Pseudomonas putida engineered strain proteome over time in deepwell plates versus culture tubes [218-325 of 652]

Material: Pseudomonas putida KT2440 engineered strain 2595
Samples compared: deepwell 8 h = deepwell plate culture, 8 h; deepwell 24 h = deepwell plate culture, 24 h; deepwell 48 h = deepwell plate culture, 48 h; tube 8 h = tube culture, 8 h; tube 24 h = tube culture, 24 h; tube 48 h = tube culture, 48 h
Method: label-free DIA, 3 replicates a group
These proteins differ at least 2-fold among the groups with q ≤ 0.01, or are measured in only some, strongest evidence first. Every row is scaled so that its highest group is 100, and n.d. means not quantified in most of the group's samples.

{"gene": "ftsK", "protein": "DNA translocase FtsK", "deepwell 8 h": 85, "deepwell 24 h": 14, "deepwell 48 h": "n.d.", "tube 8 h": 100, "tube 24 h": 8, "tube 48 h": "n.d."}
{"gene": "PP_3598", "protein": "gamma-glutamyl-gamma-aminobutyrate hydrolase", "deepwell 8 h": 44, "deepwell 24 h": 10, "deepwell 48 h": "n.d.", "tube 8 h": 22, "tube 24 h": 100, "tube 48 h": "n.d."}
{"gene": "PP_1015", "protein": "Sugar ABC transporter, periplasmic sugar-binding protein", "deepwell 8 h": 70, "deepwell 24 h": 82, "deepwell 48 h": 17, "tube 8 h": 78, "tube 24 h": 100, "tube 48 h": 54}
{"gene": "ssuD", "protein": "Alkanesulfonate monooxygenase", "deepwell 8 h": 39, "deepwell 24 h": 23, "deepwell 48 h": 14, "tube 8 h": 60, "tube 24 h": 100, "tube 48 h": 51}
{"gene": "PP_4363", "protein": "Sensor histidine kinase/response regulator", "deepwell 8 h": 53, "deepwell 24 h": 100, "deepwell 48 h": 86, "tube 8 h": 13, "tube 24 h": 64, "tube 48 h": 95}
{"gene": "thiG", "protein": "Thiazole synthase", "deepwell 8 h": 88, "deepwell 24 h": 100, "deepwell 48 h": 26, "tube 8 h": 89, "tube 24 h": 91, "tube 48 h": 76}
{"gene": "PP_4817", "protein": "MaoC domain protein", "deepwell 8 h": 33, "deepwell 24 h": 69, "deepwell 48 h": 72, "tube 8 h": 42, "tube 24 h": 78, "tube 48 h": 100}
{"gene": "PP_4535", "protein": "DUF3732 domain-containing protein", "deepwell 8 h": 100, "deepwell 24 h": 7, "deepwell 48 h": "n.d.", "tube 8 h": 69, "tube 24 h": "n.d.", "tube 48 h": "n.d."}
{"gene": "PP_1087", "protein": "Outer membrane protein, OmpA family", "deepwell 8 h": 50, "deepwell 24 h": 44, "deepwell 48 h": 60, "tube 8 h": 100, "tube 24 h": 85, "tube 48 h": 15}
{"gene": "PP_2320", "protein": "L,D-TPase catalytic domain-containing protein", "deepwell 8 h": 100, "deepwell 24 h": 10, "deepwell 48 h": 18, "tube 8 h": 100, "tube 24 h": 61, "tube 48 h": 83}
{"gene": "PP_3786", "protein": "Aminotransferase", "deepwell 8 h": 89, "deepwell 24 h": "n.d.", "deepwell 48 h": "n.d.", "tube 8 h": 100, "tube 24 h": 22, "tube 48 h": "n.d."}
{"gene": "PP_0563", "protein": "Response regulator", "deepwell 8 h": 83, "deepwell 24 h": "n.d.", "deepwell 48 h": "n.d.", "tube 8 h": 100, "tube 24 h": 6, "tube 48 h": "n.d."}
{"gene": "ohr", "protein": "Organic hydroperoxide resistance protein", "deepwell 8 h": 50, "deepwell 24 h": 86, "deepwell 48 h": 100, "tube 8 h": 31, "tube 24 h": 62, "tube 48 h": 88}
{"gene": "PP_1078", "protein": "ABC transporter, ATP-binding protein, putative", "deepwell 8 h": 63, "deepwell 24 h": "n.d.", "deepwell 48 h": "n.d.", "tube 8 h": 100, "tube 24 h": 9, "tube 48 h": "n.d."}
{"gene": "PP_3382", "protein": "Gluconate dehydrogenase cytochrome c subunit, putative", "deepwell 8 h": 100, "deepwell 24 h": 73, "deepwell 48 h": 89, "tube 8 h": 100, "tube 24 h": 41, "tube 48 h": 27}
{"gene": "ptxS", "protein": "HTH-type transcriptional regulator PtxS", "deepwell 8 h": 100, "deepwell 24 h": 44, "deepwell 48 h": 45, "tube 8 h": 73, "tube 24 h": 28, "tube 48 h": 25}
{"gene": "PP_1523", "protein": "Uncharacterized protein", "deepwell 8 h": 81, "deepwell 24 h": 100, "deepwell 48 h": 21, "tube 8 h": 6, "tube 24 h": 27, "tube 48 h": 46}
{"gene": "PP_2959", "protein": "Alkyl hydroperoxide reductase AhpD", "deepwell 8 h": 30, "deepwell 24 h": 61, "deepwell 48 h": 97, "tube 8 h": 8, "tube 24 h": 51, "tube 48 h": 100}
{"gene": "oprJ", "protein": "Outer membrane protein OprJ", "deepwell 8 h": 73, "deepwell 24 h": 35, "deepwell 48 h": 44, "tube 8 h": 100, "tube 24 h": 33, "tube 48 h": 19}
{"gene": "PP_2475", "protein": "Transcriptional regulator, TetR family", "deepwell 8 h": 33, "deepwell 24 h": 51, "deepwell 48 h": 100, "tube 8 h": 18, "tube 24 h": 29, "tube 48 h": 54}
{"gene": "murE", "protein": "UDP-N-acetylmuramoyl-L-alanyl-D-glutamate--2,6-diaminopimelate ligase", "deepwell 8 h": 35, "deepwell 24 h": 64, "deepwell 48 h": 59, "tube 8 h": 43, "tube 24 h": 76, "tube 48 h": 100}
{"gene": "PP_4421", "protein": "Aminotransferase, class III", "deepwell 8 h": 13, "deepwell 24 h": 27, "deepwell 48 h": 50, "tube 8 h": 11, "tube 24 h": 65, "tube 48 h": 100}
{"gene": "eco", "protein": "Ecotin", "deepwell 8 h": 73, "deepwell 24 h": 100, "deepwell 48 h": 16, "tube 8 h": 93, "tube 24 h": 93, "tube 48 h": 30}
{"gene": "PP_3931", "protein": "Transporter, sodium/sulfate symporter family", "deepwell 8 h": 75, "deepwell 24 h": 41, "deepwell 48 h": 77, "tube 8 h": 100, "tube 24 h": 22, "tube 48 h": 19}
{"gene": "PP_0412", "protein": "Polyamine ABC transporter, periplasmic polyamine-binding protein", "deepwell 8 h": 47, "deepwell 24 h": 47, "deepwell 48 h": 11, "tube 8 h": 46, "tube 24 h": 41, "tube 48 h": 100}
{"gene": "PP_0956", "protein": "Phosphatase, YrbI family", "deepwell 8 h": 54, "deepwell 24 h": 79, "deepwell 48 h": 23, "tube 8 h": 59, "tube 24 h": 89, "tube 48 h": 100}
{"gene": "PP_5303", "protein": "Endoribonuclease", "deepwell 8 h": 90, "deepwell 24 h": 83, "deepwell 48 h": 10, "tube 8 h": 95, "tube 24 h": 100, "tube 48 h": 44}
{"gene": "PP_1790", "protein": "Acylneuraminate cytidylyltransferase, putative", "deepwell 8 h": 100, "deepwell 24 h": 57, "deepwell 48 h": 21, "tube 8 h": 67, "tube 24 h": 53, "tube 48 h": 28}
{"gene": "trpD", "protein": "Anthranilate phosphoribosyltransferase", "deepwell 8 h": 100, "deepwell 24 h": 76, "deepwell 48 h": 59, "tube 8 h": 31, "tube 24 h": 28, "tube 48 h": 22}
{"gene": "PP_3097", "protein": "Type VI secretion system baseplate subunit TssF", "deepwell 8 h": 16, "deepwell 24 h": 94, "deepwell 48 h": 100, "tube 8 h": 22, "tube 24 h": 77, "tube 48 h": 91}
{"gene": "fliF", "protein": "Flagellar M-ring protein", "deepwell 8 h": 100, "deepwell 24 h": 20, "deepwell 48 h": "n.d.", "tube 8 h": 55, "tube 24 h": 11, "tube 48 h": "n.d."}
{"gene": "PP_3814", "protein": "Polyamine ABC transporter, periplasmic polyamine-binding protein", "deepwell 8 h": "n.d.", "deepwell 24 h": 5, "deepwell 48 h": "n.d.", "tube 8 h": "n.d.", "tube 24 h": 100, "tube 48 h": 47}
{"gene": "PP_5144", "protein": "NRDE family protein", "deepwell 8 h": 20, "deepwell 24 h": 61, "deepwell 48 h": 66, "tube 8 h": 19, "tube 24 h": 51, "tube 48 h": 100}
{"gene": "prpD", "protein": "2-methylcitrate dehydratase", "deepwell 8 h": 61, "deepwell 24 h": 91, "deepwell 48 h": 100, "tube 8 h": 22, "tube 24 h": 76, "tube 48 h": 93}
{"gene": "PP_3384", "protein": "Gluconate 2-dehydrogenase gamma subunit", "deepwell 8 h": 100, "deepwell 24 h": 74, "deepwell 48 h": 64, "tube 8 h": 100, "tube 24 h": 37, "tube 48 h": 32}
{"gene": "PP_1269", "protein": "Universal stress protein family", "deepwell 8 h": 48, "deepwell 24 h": 100, "deepwell 48 h": 74, "tube 8 h": "n.d.", "tube 24 h": 13, "tube 48 h": 13}
{"gene": "PP_3707", "protein": "DUF6602 domain-containing protein", "deepwell 8 h": 73, "deepwell 24 h": 27, "deepwell 48 h": 45, "tube 8 h": 100, "tube 24 h": 43, "tube 48 h": 8}
{"gene": "sda-2", "protein": "L-serine dehydratase, iron-sulfur-dependent, single chain form", "deepwell 8 h": 26, "deepwell 24 h": 65, "deepwell 48 h": 71, "tube 8 h": 30, "tube 24 h": 68, "tube 48 h": 100}
{"gene": "PP_3720", "protein": "NAD(P)H quinone oxidoreductase, putative", "deepwell 8 h": 96, "deepwell 24 h": 71, "deepwell 48 h": 78, "tube 8 h": 100, "tube 24 h": 74, "tube 48 h": 24}
{"gene": "PP_2700", "protein": "AhpC/TSA family protein", "deepwell 8 h": 100, "deepwell 24 h": 86, "deepwell 48 h": 20, "tube 8 h": 81, "tube 24 h": 76, "tube 48 h": 54}
{"gene": "PP_5391", "protein": "Uncharacterized protein", "deepwell 8 h": 79, "deepwell 24 h": 94, "deepwell 48 h": 15, "tube 8 h": 64, "tube 24 h": 100, "tube 48 h": 39}
{"gene": "PP_3237", "protein": "Universal stress protein family", "deepwell 8 h": 17, "deepwell 24 h": 33, "deepwell 48 h": 38, "tube 8 h": 18, "tube 24 h": 62, "tube 48 h": 100}
{"gene": "bioB", "protein": "Biotin synthase", "deepwell 8 h": 66, "deepwell 24 h": "n.d.", "deepwell 48 h": "n.d.", "tube 8 h": 100, "tube 24 h": 9, "tube 48 h": "n.d."}
{"gene": "PP_0052", "protein": "Metallo-beta-lactamase family protein", "deepwell 8 h": 6, "deepwell 24 h": 87, "deepwell 48 h": 100, "tube 8 h": 31, "tube 24 h": 35, "tube 48 h": 95}
{"gene": "rpsS", "protein": "Small ribosomal subunit protein uS19", "deepwell 8 h": 100, "deepwell 24 h": 64, "deepwell 48 h": 35, "tube 8 h": 49, "tube 24 h": 34, "tube 48 h": 35}
{"gene": "PP_1153", "protein": "Lipoprotein, putative", "deepwell 8 h": 82, "deepwell 24 h": 27, "deepwell 48 h": 29, "tube 8 h": 100, "tube 24 h": 88, "tube 48 h": "n.d."}
{"gene": "PP_4966", "protein": "Transcriptional regulator, ArsR family", "deepwell 8 h": 65, "deepwell 24 h": 23, "deepwell 48 h": 21, "tube 8 h": 100, "tube 24 h": 31, "tube 48 h": "n.d."}
{"gene": "PP_2460", "protein": "Inosine-uridine preferring nucleoside hydrolase", "deepwell 8 h": 53, "deepwell 24 h": 37, "deepwell 48 h": 17, "tube 8 h": 100, "tube 24 h": 87, "tube 48 h": 52}
{"gene": "PP_3542", "protein": "DUF3203 domain-containing protein", "deepwell 8 h": "n.d.", "deepwell 24 h": 10, "deepwell 48 h": 11, "tube 8 h": "n.d.", "tube 24 h": "n.d.", "tube 48 h": 100}
{"gene": "PP_1756", "protein": "DUF2059 domain-containing protein", "deepwell 8 h": 100, "deepwell 24 h": 100, "deepwell 48 h": 13, "tube 8 h": 90, "tube 24 h": 89, "tube 48 h": 60}
{"gene": "ttgR", "protein": "Probable HTH-type transcriptional regulator TtgR", "deepwell 8 h": 16, "deepwell 24 h": 92, "deepwell 48 h": 100, "tube 8 h": "n.d.", "tube 24 h": "n.d.", "tube 48 h": 24}
{"gene": "PP_4941", "protein": "Uncharacterized protein", "deepwell 8 h": 7, "deepwell 24 h": 43, "deepwell 48 h": 76, "tube 8 h": 34, "tube 24 h": 100, "tube 48 h": 66}
{"gene": "PP_3093", "protein": "Type VI secretion system baseplate subunit TssK", "deepwell 8 h": 34, "deepwell 24 h": 72, "deepwell 48 h": 69, "tube 8 h": 43, "tube 24 h": 88, "tube 48 h": 100}
{"gene": "PP_1779", "protein": "Lipopolysaccharide ABC export system, ATP-binding protein", "deepwell 8 h": 100, "deepwell 24 h": 46, "deepwell 48 h": 21, "tube 8 h": 39, "tube 24 h": 15, "tube 48 h": 17}
{"gene": "PP_3691", "protein": "DNA helicase-related protein", "deepwell 8 h": 100, "deepwell 24 h": 46, "deepwell 48 h": 22, "tube 8 h": 90, "tube 24 h": 57, "tube 48 h": "n.d."}
{"gene": "katG", "protein": "Catalase-peroxidase", "deepwell 8 h": 46, "deepwell 24 h": 93, "deepwell 48 h": 100, "tube 8 h": 39, "tube 24 h": 62, "tube 48 h": 76}
{"gene": "PP_3089", "protein": "Type VI secretion system effector, Hcp1 family", "deepwell 8 h": 33, "deepwell 24 h": 79, "deepwell 48 h": 100, "tube 8 h": 37, "tube 24 h": 46, "tube 48 h": 57}
{"gene": "PP_3623", "protein": "Cytochrome c family protein", "deepwell 8 h": 16, "deepwell 24 h": 74, "deepwell 48 h": 93, "tube 8 h": 21, "tube 24 h": 96, "tube 48 h": 100}
{"gene": "PP_3087", "protein": "Excinuclease ABC, A subunit, putative", "deepwell 8 h": 7, "deepwell 24 h": 79, "deepwell 48 h": 43, "tube 8 h": 65, "tube 24 h": 100, "tube 48 h": 32}
{"gene": "aapJ", "protein": "General amino acid ABC transporter, periplasmic binding protein", "deepwell 8 h": 15, "deepwell 24 h": 78, "deepwell 48 h": 100, "tube 8 h": 43, "tube 24 h": 32, "tube 48 h": 30}
{"gene": "PP_2247", "protein": "Endoribonuclease, putative", "deepwell 8 h": 15, "deepwell 24 h": 31, "deepwell 48 h": "n.d.", "tube 8 h": 23, "tube 24 h": 100, "tube 48 h": 92}
{"gene": "PP_5389", "protein": "Isoprenylcysteine carboxyl methyltransferase", "deepwell 8 h": 100, "deepwell 24 h": "n.d.", "deepwell 48 h": "n.d.", "tube 8 h": 60, "tube 24 h": 22, "tube 48 h": "n.d."}
{"gene": "dnaB", "protein": "Replicative DNA helicase", "deepwell 8 h": 68, "deepwell 24 h": 12, "deepwell 48 h": 15, "tube 8 h": 100, "tube 24 h": 54, "tube 48 h": 30}
{"gene": "ivd", "protein": "Isovaleryl-CoA dehydrogenase", "deepwell 8 h": 37, "deepwell 24 h": 85, "deepwell 48 h": 92, "tube 8 h": 35, "tube 24 h": 57, "tube 48 h": 100}
{"gene": "PP_3126", "protein": "Polysaccharide export protein, putative", "deepwell 8 h": 39, "deepwell 24 h": "n.d.", "deepwell 48 h": "n.d.", "tube 8 h": 46, "tube 24 h": 100, "tube 48 h": 17}
{"gene": "PP_2189", "protein": "DUF883 domain-containing protein", "deepwell 8 h": 37, "deepwell 24 h": 73, "deepwell 48 h": 72, "tube 8 h": 40, "tube 24 h": 61, "tube 48 h": 100}
{"gene": "murD", "protein": "UDP-N-acetylmuramoylalanine--D-glutamate ligase", "deepwell 8 h": 30, "deepwell 24 h": 63, "deepwell 48 h": 61, "tube 8 h": 38, "tube 24 h": 65, "tube 48 h": 100}
{"gene": "oprH", "protein": "Outer membrane protein H1", "deepwell 8 h": 22, "deepwell 24 h": 55, "deepwell 48 h": 100, "tube 8 h": 26, "tube 24 h": 25, "tube 48 h": 75}
{"gene": "PP_1658", "protein": "Nucleoprotein/polynucleotide-associated enzyme", "deepwell 8 h": 50, "deepwell 24 h": 28, "deepwell 48 h": 26, "tube 8 h": 100, "tube 24 h": 38, "tube 48 h": 23}
{"gene": "PP_0766", "protein": "DUF1329 domain-containing protein", "deepwell 8 h": 92, "deepwell 24 h": 100, "deepwell 48 h": 22, "tube 8 h": 87, "tube 24 h": 92, "tube 48 h": 48}
{"gene": "PP_3822", "protein": "Cytochrome c family protein", "deepwell 8 h": 54, "deepwell 24 h": 100, "deepwell 48 h": 8, "tube 8 h": 76, "tube 24 h": 66, "tube 48 h": 11}
{"gene": "pqqB", "protein": "Coenzyme PQQ synthesis protein B", "deepwell 8 h": 42, "deepwell 24 h": 85, "deepwell 48 h": 100, "tube 8 h": 29, "tube 24 h": 25, "tube 48 h": 40}
{"gene": "bdhA", "protein": "3-hydroxybutyrate dehydrogenase", "deepwell 8 h": 31, "deepwell 24 h": 72, "deepwell 48 h": 100, "tube 8 h": 25, "tube 24 h": 58, "tube 48 h": 82}
{"gene": "gntP", "protein": "Gluconate transporter", "deepwell 8 h": 100, "deepwell 24 h": 75, "deepwell 48 h": 62, "tube 8 h": 99, "tube 24 h": 53, "tube 48 h": 36}
{"gene": "braC", "protein": "Branched-chain amino acid ABC transporter, periplasmic amino acid-binding protein", "deepwell 8 h": 73, "deepwell 24 h": 68, "deepwell 48 h": 30, "tube 8 h": 100, "tube 24 h": 93, "tube 48 h": 59}
{"gene": "PP_0395", "protein": "Type IV piliation protein", "deepwell 8 h": 50, "deepwell 24 h": 79, "deepwell 48 h": 81, "tube 8 h": 40, "tube 24 h": 72, "tube 48 h": 100}
{"gene": "dadX", "protein": "Alanine racemase, catabolic", "deepwell 8 h": 14, "deepwell 24 h": 32, "deepwell 48 h": 53, "tube 8 h": 42, "tube 24 h": 89, "tube 48 h": 100}
{"gene": "gcdH", "protein": "Glutaryl-CoA dehydrogenase", "deepwell 8 h": 19, "deepwell 24 h": 91, "deepwell 48 h": 61, "tube 8 h": "n.d.", "tube 24 h": 60, "tube 48 h": 100}
{"gene": "ftsZ", "protein": "Cell division protein FtsZ", "deepwell 8 h": 82, "deepwell 24 h": 30, "deepwell 48 h": 30, "tube 8 h": 100, "tube 24 h": 82, "tube 48 h": 91}
{"gene": "xdhA", "protein": "Xanthine dehydrogenase, XdhA subunit", "deepwell 8 h": 65, "deepwell 24 h": 45, "deepwell 48 h": 13, "tube 8 h": 59, "tube 24 h": 100, "tube 48 h": 28}
{"gene": "PP_3444", "protein": "Glyoxalase family protein", "deepwell 8 h": "n.d.", "deepwell 24 h": 100, "deepwell 48 h": 30, "tube 8 h": "n.d.", "tube 24 h": 12, "tube 48 h": 27}
{"gene": "phnX", "protein": "Phosphonoacetaldehyde hydrolase", "deepwell 8 h": 14, "deepwell 24 h": 100, "deepwell 48 h": 72, "tube 8 h": 11, "tube 24 h": 15, "tube 48 h": 13}
{"gene": "secF", "protein": "Protein-export membrane protein SecF", "deepwell 8 h": 100, "deepwell 24 h": 79, "deepwell 48 h": 19, "tube 8 h": 33, "tube 24 h": 25, "tube 48 h": 18}
{"gene": "dcd", "protein": "dCTP deaminase", "deepwell 8 h": 93, "deepwell 24 h": 89, "deepwell 48 h": 29, "tube 8 h": 84, "tube 24 h": 93, "tube 48 h": 100}
{"gene": "PP_0258", "protein": "LysM domain protein", "deepwell 8 h": 49, "deepwell 24 h": 93, "deepwell 48 h": 100, "tube 8 h": 42, "tube 24 h": 73, "tube 48 h": 69}
{"gene": "PP_3611", "protein": "Uncharacterized protein", "deepwell 8 h": 46, "deepwell 24 h": 100, "deepwell 48 h": 97, "tube 8 h": 35, "tube 24 h": 74, "tube 48 h": 84}
{"gene": "PP_2396", "protein": "DUF4174 domain-containing protein", "deepwell 8 h": 80, "deepwell 24 h": 81, "deepwell 48 h": 18, "tube 8 h": 89, "tube 24 h": 100, "tube 48 h": 35}
{"gene": "PP_3019", "protein": "Carbon-nitrogen hydrolase family protein", "deepwell 8 h": 54, "deepwell 24 h": 100, "deepwell 48 h": 70, "tube 8 h": 27, "tube 24 h": 51, "tube 48 h": 99}
{"gene": "PP_4540", "protein": "Hydrolase, alpha/beta fold family", "deepwell 8 h": 14, "deepwell 24 h": 88, "deepwell 48 h": 70, "tube 8 h": 100, "tube 24 h": 87, "tube 48 h": 74}
{"gene": "PP_5378", "protein": "Cytochrome c family protein", "deepwell 8 h": 66, "deepwell 24 h": 47, "deepwell 48 h": 38, "tube 8 h": 100, "tube 24 h": 38, "tube 48 h": 28}
{"gene": "PP_0154", "protein": "Acetyl-CoA hydrolase/transferase family protein", "deepwell 8 h": 90, "deepwell 24 h": 10, "deepwell 48 h": 21, "tube 8 h": 63, "tube 24 h": 100, "tube 48 h": 10}
{"gene": "PP_2652", "protein": "Hydratase/decarboxylase, putative", "deepwell 8 h": 25, "deepwell 24 h": 11, "deepwell 48 h": "n.d.", "tube 8 h": 80, "tube 24 h": 100, "tube 48 h": "n.d."}
{"gene": "PP_0541", "protein": "Acetyltransferase, GNAT family", "deepwell 8 h": 28, "deepwell 24 h": 44, "deepwell 48 h": 49, "tube 8 h": 25, "tube 24 h": 34, "tube 48 h": 100}
{"gene": "murF", "protein": "UDP-N-acetylmuramoyl-tripeptide--D-alanyl-D-alanine ligase", "deepwell 8 h": 40, "deepwell 24 h": 61, "deepwell 48 h": 69, "tube 8 h": 52, "tube 24 h": 77, "tube 48 h": 100}
{"gene": "PP_1959", "protein": "Uncharacterized protein", "deepwell 8 h": 94, "deepwell 24 h": 17, "deepwell 48 h": 16, "tube 8 h": 100, "tube 24 h": 19, "tube 48 h": "n.d."}
{"gene": "PP_0181", "protein": "TIGR02647 family protein", "deepwell 8 h": 71, "deepwell 24 h": 42, "deepwell 48 h": 44, "tube 8 h": 100, "tube 24 h": 86, "tube 48 h": 46}
{"gene": "PP_3431", "protein": "ThiJ/PfpI family protein", "deepwell 8 h": 59, "deepwell 24 h": 100, "deepwell 48 h": 86, "tube 8 h": 38, "tube 24 h": 81, "tube 48 h": 97}
{"gene": "PP_3621", "protein": "Isoquinoline 1-oxidoreductase, alpha subunit, putative", "deepwell 8 h": 45, "deepwell 24 h": 56, "deepwell 48 h": 20, "tube 8 h": 52, "tube 24 h": 100, "tube 48 h": 62}
{"gene": "PP_1121", "protein": "OmpA family protein", "deepwell 8 h": 31, "deepwell 24 h": 77, "deepwell 48 h": 100, "tube 8 h": 43, "tube 24 h": 64, "tube 48 h": 71}
{"gene": "PP_3569", "protein": "Quinate dehydrogenase (Pyrroloquinoline-quinone), putative", "deepwell 8 h": 36, "deepwell 24 h": 86, "deepwell 48 h": 100, "tube 8 h": 19, "tube 24 h": 32, "tube 48 h": 17}
{"gene": "algY", "protein": "Alginate biosynthesis negative regulator, serine protease AlgY", "deepwell 8 h": 39, "deepwell 24 h": 41, "deepwell 48 h": 30, "tube 8 h": 43, "tube 24 h": 43, "tube 48 h": 100}
{"gene": "PP_0017", "protein": "Transcriptional regulator MvaT, P16 subunit, putative", "deepwell 8 h": 73, "deepwell 24 h": 95, "deepwell 48 h": 100, "tube 8 h": 41, "tube 24 h": 42, "tube 48 h": 55}
{"gene": "purN", "protein": "Phosphoribosylglycinamide formyltransferase", "deepwell 8 h": 100, "deepwell 24 h": 31, "deepwell 48 h": 11, "tube 8 h": 95, "tube 24 h": 11, "tube 48 h": "n.d."}
{"gene": "PP_4066", "protein": "Enoyl-CoA hydratase, putative", "deepwell 8 h": 17, "deepwell 24 h": 98, "deepwell 48 h": 88, "tube 8 h": 23, "tube 24 h": 44, "tube 48 h": 100}
{"gene": "coaD", "protein": "Phosphopantetheine adenylyltransferase", "deepwell 8 h": 98, "deepwell 24 h": 97, "deepwell 48 h": 31, "tube 8 h": 90, "tube 24 h": 100, "tube 48 h": 81}
{"gene": "PP_0245", "protein": "S1 RNA binding domain protein", "deepwell 8 h": 67, "deepwell 24 h": 35, "deepwell 48 h": 39, "tube 8 h": 100, "tube 24 h": 55, "tube 48 h": 28}
{"gene": "PP_5024", "protein": "Amino acid ABC transporter, periplasmic amino acid-binding protein", "deepwell 8 h": 100, "deepwell 24 h": 64, "deepwell 48 h": 21, "tube 8 h": 81, "tube 24 h": 72, "tube 48 h": 44}
{"gene": "xanA", "protein": "Phosphomannomutase", "deepwell 8 h": 95, "deepwell 24 h": 46, "deepwell 48 h": 41, "tube 8 h": 100, "tube 24 h": 70, "tube 48 h": 28}